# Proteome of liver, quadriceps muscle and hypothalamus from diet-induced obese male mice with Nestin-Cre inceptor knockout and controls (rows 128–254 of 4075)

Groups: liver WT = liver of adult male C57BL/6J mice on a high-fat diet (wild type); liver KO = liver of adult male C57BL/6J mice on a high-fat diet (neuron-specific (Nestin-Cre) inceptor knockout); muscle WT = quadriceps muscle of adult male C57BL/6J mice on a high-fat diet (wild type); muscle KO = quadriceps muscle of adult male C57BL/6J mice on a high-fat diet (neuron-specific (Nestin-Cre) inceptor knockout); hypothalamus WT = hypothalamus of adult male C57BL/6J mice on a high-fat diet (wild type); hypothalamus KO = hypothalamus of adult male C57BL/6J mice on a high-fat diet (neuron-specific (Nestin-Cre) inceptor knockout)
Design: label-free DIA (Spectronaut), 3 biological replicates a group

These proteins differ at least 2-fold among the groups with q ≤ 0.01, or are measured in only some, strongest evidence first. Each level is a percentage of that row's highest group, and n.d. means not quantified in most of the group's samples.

Ntm (Neurotrimin) [Q99PJ0]: liver WT = <1, liver KO = <1, muscle WT = n.d., muscle KO = n.d., hypothalamus WT = 100, hypothalamus KO = 94; Ebp (3-beta-hydroxysteroid-Delta(8),Delta(7)-isomerase) [P70245]: liver WT = 100, liver KO = 92, muscle WT = 2, muscle KO = 2, hypothalamus WT = 2, hypothalamus KO = 2; Tnnc2 (Troponin C, skeletal muscle) [P20801]: liver WT = <1, liver KO = n.d., muscle WT = 98, muscle KO = 100, hypothalamus WT = <1, hypothalamus KO = n.d.; Fhod1 (FH1/FH2 domain-containing protein 1) [Q6P9Q4]: liver WT = 4, liver KO = 6, muscle WT = 95, muscle KO = 100, hypothalamus WT = <1, hypothalamus KO = <1; Cpt1a (Carnitine O-palmitoyltransferase 1, liver isoform) [P97742]: liver WT = 100, liver KO = 91, muscle WT = 3, muscle KO = 3, hypothalamus WT = 4, hypothalamus KO = 4; Mybph (Myosin-binding protein H) [P70402]: liver WT = n.d., liver KO = n.d., muscle WT = 10, muscle KO = 100, hypothalamus WT = n.d., hypothalamus KO = <1; Ehd2 (EH domain-containing protein 2) [Q8BH64]: liver WT = 2, liver KO = 2, muscle WT = 100, muscle KO = 99, hypothalamus WT = 2, hypothalamus KO = 3; Phkb (Phosphorylase b kinase regulatory subunit beta) [Q7TSH2]: liver WT = 4, liver KO = 4, muscle WT = 100, muscle KO = 91, hypothalamus WT = 2, hypothalamus KO = 2; Asl (Argininosuccinate lyase) [Q91YI0]: liver WT = 92, liver KO = 100, muscle WT = 2, muscle KO = 2, hypothalamus WT = 5, hypothalamus KO = 5; Camk2g (Isoform of Q923T9, Calcium/calmodulin-dependent protein kinase) [A0A2I3BQP6]: liver WT = <1, liver KO = n.d., muscle WT = 85, muscle KO = 100, hypothalamus WT = 60, hypothalamus KO = 64; Abcd3 (ATP-binding cassette sub-family D member 3) [P55096]: liver WT = 92, liver KO = 100, muscle WT = 2, muscle KO = 2, hypothalamus WT = 2, hypothalamus KO = 2; Ppp3ca (Protein phosphatase 3 catalytic subunit alpha) [P63328]: liver WT = 3, liver KO = 3, muscle WT = 56, muscle KO = 63, hypothalamus WT = 100, hypothalamus KO = 95; Hid1 (Protein HID1) [Q8R1F6]: liver WT = <1, liver KO = 2, muscle WT = n.d., muscle KO = n.d., hypothalamus WT = 100, hypothalamus KO = 89; Abcc9 (ATP-binding cassette sub-family C member 9) [P70170]: liver WT = 5, liver KO = 5, muscle WT = 83, muscle KO = 100, hypothalamus WT = 2, hypothalamus KO = 2; Synpo2 (Synaptopodin-2) [Q91YE8]: liver WT = n.d., liver KO = n.d., muscle WT = 89, muscle KO = 100, hypothalamus WT = <1, hypothalamus KO = <1.
Tgfbi (Transforming growth factor-beta-induced protein ig-h3) [P82198]: liver WT = 11, liver KO = 15, muscle WT = 98, muscle KO = 100, hypothalamus WT = <1, hypothalamus KO = 1; Col12a1 (Collagen alpha-1(XII) chain) [Q60847]: liver WT = <1, liver KO = 2, muscle WT = 100, muscle KO = 97, hypothalamus WT = <1, hypothalamus KO = <1; Gpm6a (Neuronal membrane glycoprotein M6-a) [P35802]: liver WT = <1, liver KO = <1, muscle WT = n.d., muscle KO = n.d., hypothalamus WT = 100, hypothalamus KO = 92; Cox7a1 (Cytochrome c oxidase subunit 7A1, mitochondrial) [P56392]: liver WT = <1, liver KO = <1, muscle WT = 100, muscle KO = 99, hypothalamus WT = 2, hypothalamus KO = 2; Syt6 (Synaptotagmin-6) [Q9R0N8]: liver WT = <1, liver KO = <1, muscle WT = n.d., muscle KO = 100, hypothalamus WT = 5, hypothalamus KO = 6; Slc25a1 (Tricarboxylate transport protein, mitochondrial) [Q8JZU2]: liver WT = 95, liver KO = 100, muscle WT = 3, muscle KO = 2, hypothalamus WT = 15, hypothalamus KO = 15; Itga7 (Integrin alpha-7) [Q61738]: liver WT = n.d., liver KO = 1, muscle WT = 90, muscle KO = 100, hypothalamus WT = 4, hypothalamus KO = 4; Aldh1a1 (Aldehyde dehydrogenase 1A1) [P24549]: liver WT = 100, liver KO = 96, muscle WT = 4, muscle KO = 4, hypothalamus WT = 2, hypothalamus KO = 2; Mettl27 (Isoform of Q8BGM4, Methyltransf_25 domain-containing protein) [Q8BGM4]: liver WT = 99, liver KO = 100, muscle WT = n.d., muscle KO = <1, hypothalamus WT = 48, hypothalamus KO = 24; Acat2 (Acetyl-CoA acetyltransferase, cytosolic) [Q8CAY6]: liver WT = 100, liver KO = 91, muscle WT = 3, muscle KO = 2, hypothalamus WT = 12, hypothalamus KO = 11; Atp6v0d1 (V-type proton ATPase subunit d 1) [P51863]: liver WT = 4, liver KO = 3, muscle WT = 2, muscle KO = <1, hypothalamus WT = 100, hypothalamus KO = 97; Khk (Isoform of P97328, Ketohexokinase) [A0A0J9YU79]: liver WT = 100, liver KO = 89, muscle WT = 6, muscle KO = 2, hypothalamus WT = <1, hypothalamus KO = <1; Phgdh (D-3-phosphoglycerate dehydrogenase) [Q61753]: liver WT = 1, liver KO = <1, muscle WT = 7, muscle KO = 5, hypothalamus WT = 100, hypothalamus KO = 95; Cadm3 (Cell adhesion molecule 3) [Q99N28]: liver WT = <1, liver KO = <1, muscle WT = <1, muscle KO = 1, hypothalamus WT = 96, hypothalamus KO = 100; Tubb3 (Tubulin beta-3 chain) [Q9ERD7]: liver WT = <1, liver KO = 2, muscle WT = 2, muscle KO = 3, hypothalamus WT = 96, hypothalamus KO = 100.
Cryab (Alpha-crystallin B chain) [P23927]: liver WT = 2, liver KO = <1, muscle WT = 100, muscle KO = 93, hypothalamus WT = 24, hypothalamus KO = 29; Gfap (Glial fibrillary acidic protein) [P03995]: liver WT = <1, liver KO = <1, muscle WT = n.d., muscle KO = n.d., hypothalamus WT = 78, hypothalamus KO = 100; Cplx1 (Complexin-1) [P63040]: liver WT = <1, liver KO = <1, muscle WT = n.d., muscle KO = n.d., hypothalamus WT = 100, hypothalamus KO = 90; Hpd (4-hydroxyphenylpyruvate dioxygenase) [P49429]: liver WT = 83, liver KO = 100, muscle WT = 2, muscle KO = <1, hypothalamus WT = 1, hypothalamus KO = 1; Hk1 (Hexokinase-1) [P17710]: liver WT = 2, liver KO = 2, muscle WT = 4, muscle KO = 5, hypothalamus WT = 100, hypothalamus KO = 96; Pbxip1 (Pre-B-cell leukemia transcription factor-interacting protein 1) [Q3TVI8]: liver WT = <1, liver KO = 1, muscle WT = 87, muscle KO = 100, hypothalamus WT = 4, hypothalamus KO = 3; Lgals1 (Galectin-1) [P16045]: liver WT = 9, liver KO = 11, muscle WT = 100, muscle KO = 100, hypothalamus WT = 1, hypothalamus KO = 2; Aqp1 (Aquaporin-1) [Q02013]: liver WT = 40, liver KO = 37, muscle WT = 87, muscle KO = 100, hypothalamus WT = 1, hypothalamus KO = 1; Synj1 (Synaptojanin-1) [Q8CHC4]: liver WT = 1, liver KO = 1, muscle WT = n.d., muscle KO = n.d., hypothalamus WT = 96, hypothalamus KO = 100; Aldh1l1 (Cytosolic 10-formyltetrahydrofolate dehydrogenase) [Q8R0Y6]: liver WT = 91, liver KO = 100, muscle WT = 1, muscle KO = <1, hypothalamus WT = 6, hypothalamus KO = 6; Pygm (Glycogen phosphorylase, muscle form) [Q9WUB3]: liver WT = 1, liver KO = 2, muscle WT = 86, muscle KO = 100, hypothalamus WT = <1, hypothalamus KO = 1; Gm17087 (Predicted gene 17087) [V9GXQ2]: liver WT = <1, liver KO = 2, muscle WT = 100, muscle KO = 81, hypothalamus WT = 1, hypothalamus KO = <1; Cd36 (Platelet glycoprotein 4) [Q08857]: liver WT = 38, liver KO = 35, muscle WT = 93, muscle KO = 100, hypothalamus WT = 2, hypothalamus KO = 2; Epb41l3 (Isoform of Q9WV92, FERM domain-containing protein) [D0VYV6]: liver WT = 2, liver KO = 2, muscle WT = 2, muscle KO = 4, hypothalamus WT = 87, hypothalamus KO = 100; Mybpc1 (Myosin-binding protein C, slow-type) [A0A571BEN1]: liver WT = <1, liver KO = <1, muscle WT = 77, muscle KO = 100, hypothalamus WT = n.d., hypothalamus KO = n.d..
Atp6v1b2 (V-type proton ATPase subunit B, brain isoform) [P62814]: liver WT = 3, liver KO = 3, muscle WT = 2, muscle KO = 3, hypothalamus WT = 100, hypothalamus KO = 97; Ahcy (Adenosylhomocysteinase) [P50247]: liver WT = 98, liver KO = 100, muscle WT = 5, muscle KO = 5, hypothalamus WT = 4, hypothalamus KO = 4; Fabp3 (Fatty acid-binding protein, heart) [P11404]: liver WT = <1, liver KO = <1, muscle WT = 74, muscle KO = 100, hypothalamus WT = 4, hypothalamus KO = 4; Pdpr (Pyruvate dehydrogenase phosphatase regulatory subunit, mitochondrial) [Q7TSQ8]: liver WT = <1, liver KO = <1, muscle WT = 98, muscle KO = 100, hypothalamus WT = 8, hypothalamus KO = 8; Camk2a (Isoform of P11798, Calcium/calmodulin-dependent protein kinase) [F8WIS9]: liver WT = <1, liver KO = <1, muscle WT = 77, muscle KO = 100, hypothalamus WT = 76, hypothalamus KO = 63; Echdc2 (Enoyl-CoA hydratase domain-containing protein 2, mitochondrial) [Q3TLP5]: liver WT = 100, liver KO = 89, muscle WT = 7, muscle KO = 6, hypothalamus WT = 1, hypothalamus KO = 1; Gmpr (GMP reductase 1) [Q9DCZ1]: liver WT = 1, liver KO = <1, muscle WT = 70, muscle KO = 100, hypothalamus WT = 18, hypothalamus KO = 17; Atp1a2 (Sodium/potassium-transporting ATPase subunit alpha-2) [Q6PIE5]: liver WT = 3, liver KO = 3, muscle WT = 10, muscle KO = 12, hypothalamus WT = 100, hypothalamus KO = 100; Pdia5 (Protein disulfide-isomerase A5) [Q921X9]: liver WT = 100, liver KO = 98, muscle WT = 2, muscle KO = 2, hypothalamus WT = 1, hypothalamus KO = 1; Phka2 (Phosphorylase b kinase regulatory subunit alpha, liver isoform) [Q8BWJ3]: liver WT = 8, liver KO = 7, muscle WT = 92, muscle KO = 100, hypothalamus WT = 2, hypothalamus KO = 2; Man1a1 (Mannosyl-oligosaccharide 1,2-alpha-mannosidase IA) [P45700]: liver WT = 87, liver KO = 100, muscle WT = 5, muscle KO = 5, hypothalamus WT = 2, hypothalamus KO = 2; Rufy3 (Protein RUFY3) [Q9D394]: liver WT = 5, liver KO = 5, muscle WT = 2, muscle KO = 3, hypothalamus WT = 100, hypothalamus KO = 98; Acly (Isoform of Q91V92, ATP-citrate synthase) [Q3V117]: liver WT = 90, liver KO = 100, muscle WT = 3, muscle KO = 2, hypothalamus WT = 26, hypothalamus KO = 25; Cnpy3 (Protein canopy homolog 3) [Q9DAU1]: liver WT = 10, liver KO = 18, muscle WT = 2, muscle KO = 2, hypothalamus WT = 100, hypothalamus KO = 94; Ryr1 (Ryanodine receptor 1) [E9PZQ0]: liver WT = 2, liver KO = 2, muscle WT = 100, muscle KO = 99, hypothalamus WT = <1, hypothalamus KO = <1.
Psat1 (Phosphoserine aminotransferase) [Q99K85]: liver WT = 1, liver KO = 2, muscle WT = 7, muscle KO = 7, hypothalamus WT = 100, hypothalamus KO = 100; Cdh13 (Cadherin-13) [Q9WTR5]: liver WT = 6, liver KO = 2, muscle WT = 73, muscle KO = 100, hypothalamus WT = 52, hypothalamus KO = 45; Prr33 (Isoform of Q8C494, Proline-rich protein 33) [A0A571BD03]: liver WT = <1, liver KO = <1, muscle WT = 85, muscle KO = 100, hypothalamus WT = <1, hypothalamus KO = 2; Synpo (Synaptopodin) [Q8CC35]: liver WT = 1, liver KO = 3, muscle WT = 100, muscle KO = 90, hypothalamus WT = 9, hypothalamus KO = 10; Lamb2 (Laminin subunit beta-2) [Q61292]: liver WT = 3, liver KO = 3, muscle WT = 73, muscle KO = 100, hypothalamus WT = 13, hypothalamus KO = 16; Coq10a (Isoform of E9Q3H6, Polyketide_cyc domain-containing protein) [A0A1W2P7G5]: liver WT = 5, liver KO = 4, muscle WT = 92, muscle KO = 100, hypothalamus WT = 2, hypothalamus KO = 2; Uchl1 (Ubiquitin carboxyl-terminal hydrolase isozyme L1) [Q9R0P9]: liver WT = <1, liver KO = 5, muscle WT = 3, muscle KO = 1, hypothalamus WT = 100, hypothalamus KO = 80; Tat (Tyrosine aminotransferase) [Q8QZR1]: liver WT = 2, liver KO = <1, muscle WT = 100, muscle KO = 65, hypothalamus WT = 4, hypothalamus KO = 3; Abhd14b (Isoform of Q8VCR7, AB hydrolase-1 domain-containing protein) [E9QN99]: liver WT = 100, liver KO = 93, muscle WT = 3, muscle KO = 4, hypothalamus WT = 4, hypothalamus KO = 4; Hspb8 (Heat shock protein beta-8) [Q9JK92]: liver WT = 16, liver KO = 16, muscle WT = 84, muscle KO = 100, hypothalamus WT = 2, hypothalamus KO = 2; Sephs2 (Selenide, water dikinase 2) [P97364]: liver WT = 97, liver KO = 100, muscle WT = 9, muscle KO = 7, hypothalamus WT = 3, hypothalamus KO = 2; Slc27a2 (Long-chain fatty acid transport protein 2) [O35488]: liver WT = 100, liver KO = 93, muscle WT = 7, muscle KO = 5, hypothalamus WT = 2, hypothalamus KO = 2; Pxmp2 (Peroxisomal membrane protein 2) [P42925]: liver WT = 98, liver KO = 100, muscle WT = 17, muscle KO = 27, hypothalamus WT = <1, hypothalamus KO = <1; Cand2 (Cullin-associated NEDD8-dissociated protein 2) [Q6ZQ73]: liver WT = n.d., liver KO = n.d., muscle WT = 99, muscle KO = 100, hypothalamus WT = 2, hypothalamus KO = 1; Atp6v1a (V-type proton ATPase catalytic subunit A) [P50516]: liver WT = 4, liver KO = 4, muscle WT = 4, muscle KO = 4, hypothalamus WT = 98, hypothalamus KO = 100.
Agl (4-alpha-glucanotransferase) [F8VPN4]: liver WT = 23, liver KO = 17, muscle WT = 100, muscle KO = 94, hypothalamus WT = 3, hypothalamus KO = 3; Xdh (Xanthine dehydrogenase/oxidase) [Q00519]: liver WT = 100, liver KO = 92, muscle WT = 23, muscle KO = 18, hypothalamus WT = 3, hypothalamus KO = 3; Eml1 (Echinoderm microtubule-associated protein-like 1) [Q05BC3]: liver WT = 1, liver KO = 1, muscle WT = 98, muscle KO = 100, hypothalamus WT = 15, hypothalamus KO = 17; Nptn (Neuroplastin) [P97300]: liver WT = 1, liver KO = 2, muscle WT = 6, muscle KO = 7, hypothalamus WT = 80, hypothalamus KO = 100; S100a10 (Protein S100-A10) [P08207]: liver WT = 23, liver KO = 26, muscle WT = 100, muscle KO = 91, hypothalamus WT = 2, hypothalamus KO = 2; Gclc (Glutamate--cysteine ligase catalytic subunit) [P97494]: liver WT = 100, liver KO = 100, muscle WT = 3, muscle KO = 2, hypothalamus WT = 23, hypothalamus KO = 21; Atp6v0a1 (V-type proton ATPase 116 kDa subunit a 1) [Q9Z1G4]: liver WT = 2, liver KO = 3, muscle WT = 3, muscle KO = 3, hypothalamus WT = 100, hypothalamus KO = 96; Ehbp1l1 (Isoform of Q99MS7, EH domain-binding protein 1-like protein 1) [E9QP49]: liver WT = 3, liver KO = 5, muscle WT = 100, muscle KO = 91, hypothalamus WT = 1, hypothalamus KO = <1; Ywhaz (14-3-3 protein zeta/delta) [P63101]: liver WT = 6, liver KO = 4, muscle WT = 3, muscle KO = 4, hypothalamus WT = 100, hypothalamus KO = 88; Pdlim3 (Isoform of O70209, PDZ and LIM domain protein 3) [A0A1B0GSX6]: liver WT = n.d., liver KO = n.d., muscle WT = 41, muscle KO = 100, hypothalamus WT = <1, hypothalamus KO = <1; Slc25a12 (Electrogenic aspartate/glutamate antiporter SLC25A12, mitochondrial) [Q8BH59]: liver WT = 3, liver KO = 4, muscle WT = 85, muscle KO = 100, hypothalamus WT = 58, hypothalamus KO = 67; Aamdc (Mth938 domain-containing protein) [Q8R0P4]: liver WT = 2, liver KO = 3, muscle WT = 87, muscle KO = 100, hypothalamus WT = 11, hypothalamus KO = 10; Synpo2l (Synaptopodin 2-like protein) [Q8BWB1]: liver WT = <1, liver KO = n.d., muscle WT = 22, muscle KO = 100, hypothalamus WT = n.d., hypothalamus KO = n.d.; Nipsnap2 (Isoform of O55126, NIPSNAP domain-containing protein) [Q7TMG8]: liver WT = 2, liver KO = 2, muscle WT = 97, muscle KO = 100, hypothalamus WT = 16, hypothalamus KO = 15; Nexn (Isoform of Q7TPW1, Ig-like domain-containing protein) [A0A0G2JGI1]: liver WT = n.d., liver KO = <1, muscle WT = 90, muscle KO = 100, hypothalamus WT = 3, hypothalamus KO = 3.
Sirpa (Tyrosine-protein phosphatase non-receptor type substrate 1) [P97797]: liver WT = <1, liver KO = <1, muscle WT = n.d., muscle KO = n.d., hypothalamus WT = 94, hypothalamus KO = 100; Lxn (Latexin) [P70202]: liver WT = <1, liver KO = <1, muscle WT = n.d., muscle KO = n.d., hypothalamus WT = 100, hypothalamus KO = 69; Ppp3cb (Serine/threonine-protein phosphatase 2B catalytic subunit beta isoform) [P48453]: liver WT = 2, liver KO = 2, muscle WT = 39, muscle KO = 51, hypothalamus WT = 95, hypothalamus KO = 100; Scamp1 (Secretory carrier-associated membrane protein 1) [Q8K021]: liver WT = 8, liver KO = 6, muscle WT = 1, muscle KO = 3, hypothalamus WT = 80, hypothalamus KO = 100; Fundc2 (FUN14 domain-containing protein 2) [Q9D6K8]: liver WT = 2, liver KO = 2, muscle WT = 80, muscle KO = 100, hypothalamus WT = 24, hypothalamus KO = 26; Acaa1a (3-ketoacyl-CoA thiolase A, peroxisomal) [Q921H8]: liver WT = 100, liver KO = 93, muscle WT = 2, muscle KO = 2, hypothalamus WT = 3, hypothalamus KO = 2; Glul (Glutamine synthetase) [P15105]: liver WT = 91, liver KO = 92, muscle WT = 3, muscle KO = 3, hypothalamus WT = 94, hypothalamus KO = 100; Hspa12a (Heat shock 70 kDa protein 12A) [Q8K0U4]: liver WT = 2, liver KO = 2, muscle WT = 10, muscle KO = 10, hypothalamus WT = 100, hypothalamus KO = 91; Aox1 (Aldehyde oxidase 1) [O54754]: liver WT = 55, liver KO = 100, muscle WT = 9, muscle KO = 8, hypothalamus WT = 1, hypothalamus KO = 2; Ephx1 (Epoxide hydrolase 1) [Q9D379]: liver WT = 82, liver KO = 100, muscle WT = 9, muscle KO = 8, hypothalamus WT = 4, hypothalamus KO = 4; Cirbp (Cold-inducible RNA-binding protein) [P60824]: liver WT = <1, liver KO = n.d., muscle WT = n.d., muscle KO = n.d., hypothalamus WT = 97, hypothalamus KO = 100; 2310009B15Rik (Isoform of A0A0A6YWI4, RIKEN cDNA 2310009B15 gene) [D3Z1T2]: liver WT = 86, liver KO = 100, muscle WT = 38, muscle KO = 36, hypothalamus WT = 2, hypothalamus KO = 1; Ppp3r1 (Calcineurin subunit B type 1) [Q63810]: liver WT = <1, liver KO = 1, muscle WT = 7, muscle KO = 8, hypothalamus WT = 99, hypothalamus KO = 100; Camk2b (Isoform of P28652, Calcium/calmodulin-dependent protein kinase) [Q5SVJ0]: liver WT = <1, liver KO = 1, muscle WT = 76, muscle KO = 100, hypothalamus WT = 92, hypothalamus KO = 87; Tspo (Translocator protein) [P50637]: liver WT = 79, liver KO = 100, muscle WT = 51, muscle KO = 45, hypothalamus WT = 2, hypothalamus KO = 3.
Gstt3 (Glutathione S-transferase theta-3) [Q99L20]: liver WT = 100, liver KO = 91, muscle WT = 3, muscle KO = 2, hypothalamus WT = 5, hypothalamus KO = 4; Crot (Peroxisomal carnitine O-octanoyltransferase) [Q9DC50]: liver WT = 100, liver KO = 81, muscle WT = 17, muscle KO = 17, hypothalamus WT = 2, hypothalamus KO = 2; Gls (Glutaminase kidney isoform, mitochondrial) [D3Z7P3]: liver WT = 1, liver KO = 3, muscle WT = 18, muscle KO = 22, hypothalamus WT = 100, hypothalamus KO = 80; Slc27a1 (Long-chain fatty acid transport protein 1) [Q60714]: liver WT = 2, liver KO = 2, muscle WT = 74, muscle KO = 100, hypothalamus WT = 20, hypothalamus KO = 17; Gys1 (Glycogen [starch] synthase, muscle) [Q9Z1E4]: liver WT = <1, liver KO = 1, muscle WT = 89, muscle KO = 100, hypothalamus WT = 1, hypothalamus KO = 1; Tor1aip2 (Torsin-1A-interacting protein 2) [Q8BYU6]: liver WT = 100, liver KO = 97, muscle WT = 24, muscle KO = 25, hypothalamus WT = 4, hypothalamus KO = 4; Map2 (Microtubule-associated protein 2) [P20357]: liver WT = <1, liver KO = <1, muscle WT = n.d., muscle KO = n.d., hypothalamus WT = 100, hypothalamus KO = 91; Sfxn1 (Sideroflexin-1) [Q99JR1]: liver WT = 84, liver KO = 98, muscle WT = 1, muscle KO = 2, hypothalamus WT = 100, hypothalamus KO = 89; Ttn (Isoform of A2ASS6, Titin) [E9Q8K5]: liver WT = 3, liver KO = 2, muscle WT = 100, muscle KO = 79, hypothalamus WT = 2, hypothalamus KO = 2; Wdr47 (WD repeat-containing protein 47) [Q8CGF6]: liver WT = <1, liver KO = <1, muscle WT = n.d., muscle KO = n.d., hypothalamus WT = 100, hypothalamus KO = 96; Rida (2-iminobutanoate/2-iminopropanoate deaminase) [P52760]: liver WT = 100, liver KO = 94, muscle WT = 2, muscle KO = 2, hypothalamus WT = 9, hypothalamus KO = 10; Acss3 (Acyl-CoA synthetase short-chain family member 3, mitochondrial) [Q14DH7]: liver WT = 89, liver KO = 100, muscle WT = 6, muscle KO = 4, hypothalamus WT = 2, hypothalamus KO = 3; Nid1 (Nidogen-1) [P10493]: liver WT = 4, liver KO = 4, muscle WT = 83, muscle KO = 100, hypothalamus WT = 10, hypothalamus KO = 9; Nipsnap3b (Protein NipSnap homolog 3B) [Q9CQE1]: liver WT = 100, liver KO = 85, muscle WT = 5, muscle KO = 2, hypothalamus WT = 10, hypothalamus KO = 11; Gstz1 (Isoform of Q9WVL0, Maleylacetoacetate isomerase) [A0A1Y7VJZ2]: liver WT = 100, liver KO = 97, muscle WT = 3, muscle KO = 3, hypothalamus WT = 7, hypothalamus KO = 6.
Mapre3 (Isoform of Q6PER3, Microtubule-associated protein RP/EB family member 3) [D3Z6G3]: liver WT = 4, liver KO = 3, muscle WT = 11, muscle KO = 10, hypothalamus WT = 100, hypothalamus KO = 90; Tgm2 (Protein-glutamine gamma-glutamyltransferase 2) [P21981]: liver WT = 100, liver KO = 99, muscle WT = 38, muscle KO = 43, hypothalamus WT = 4, hypothalamus KO = 5; Sgcd (Delta-sarcoglycan) [P82347]: liver WT = n.d., liver KO = 1, muscle WT = 89, muscle KO = 100, hypothalamus WT = 2, hypothalamus KO = 2; Phkg1 (Phosphorylase b kinase gamma catalytic chain, skeletal muscle/heart isoform) [P07934]: liver WT = n.d., liver KO = n.d., muscle WT = 92, muscle KO = 100, hypothalamus WT = 2, hypothalamus KO = 2; Fhl1 (Isoform of P97447, Four and a half LIM domains protein 1) [A2AEX6]: liver WT = <1, liver KO = 1, muscle WT = 58, muscle KO = 100, hypothalamus WT = 4, hypothalamus KO = 4; Lamc1 (Isoform of P02468, Laminin subunit gamma-1) [F8VQJ3]: liver WT = 2, liver KO = 3, muscle WT = 68, muscle KO = 100, hypothalamus WT = 18, hypothalamus KO = 22; Sms (Spermine synthase) [P97355]: liver WT = 3, liver KO = 3, muscle WT = 80, muscle KO = 100, hypothalamus WT = 22, hypothalamus KO = 23.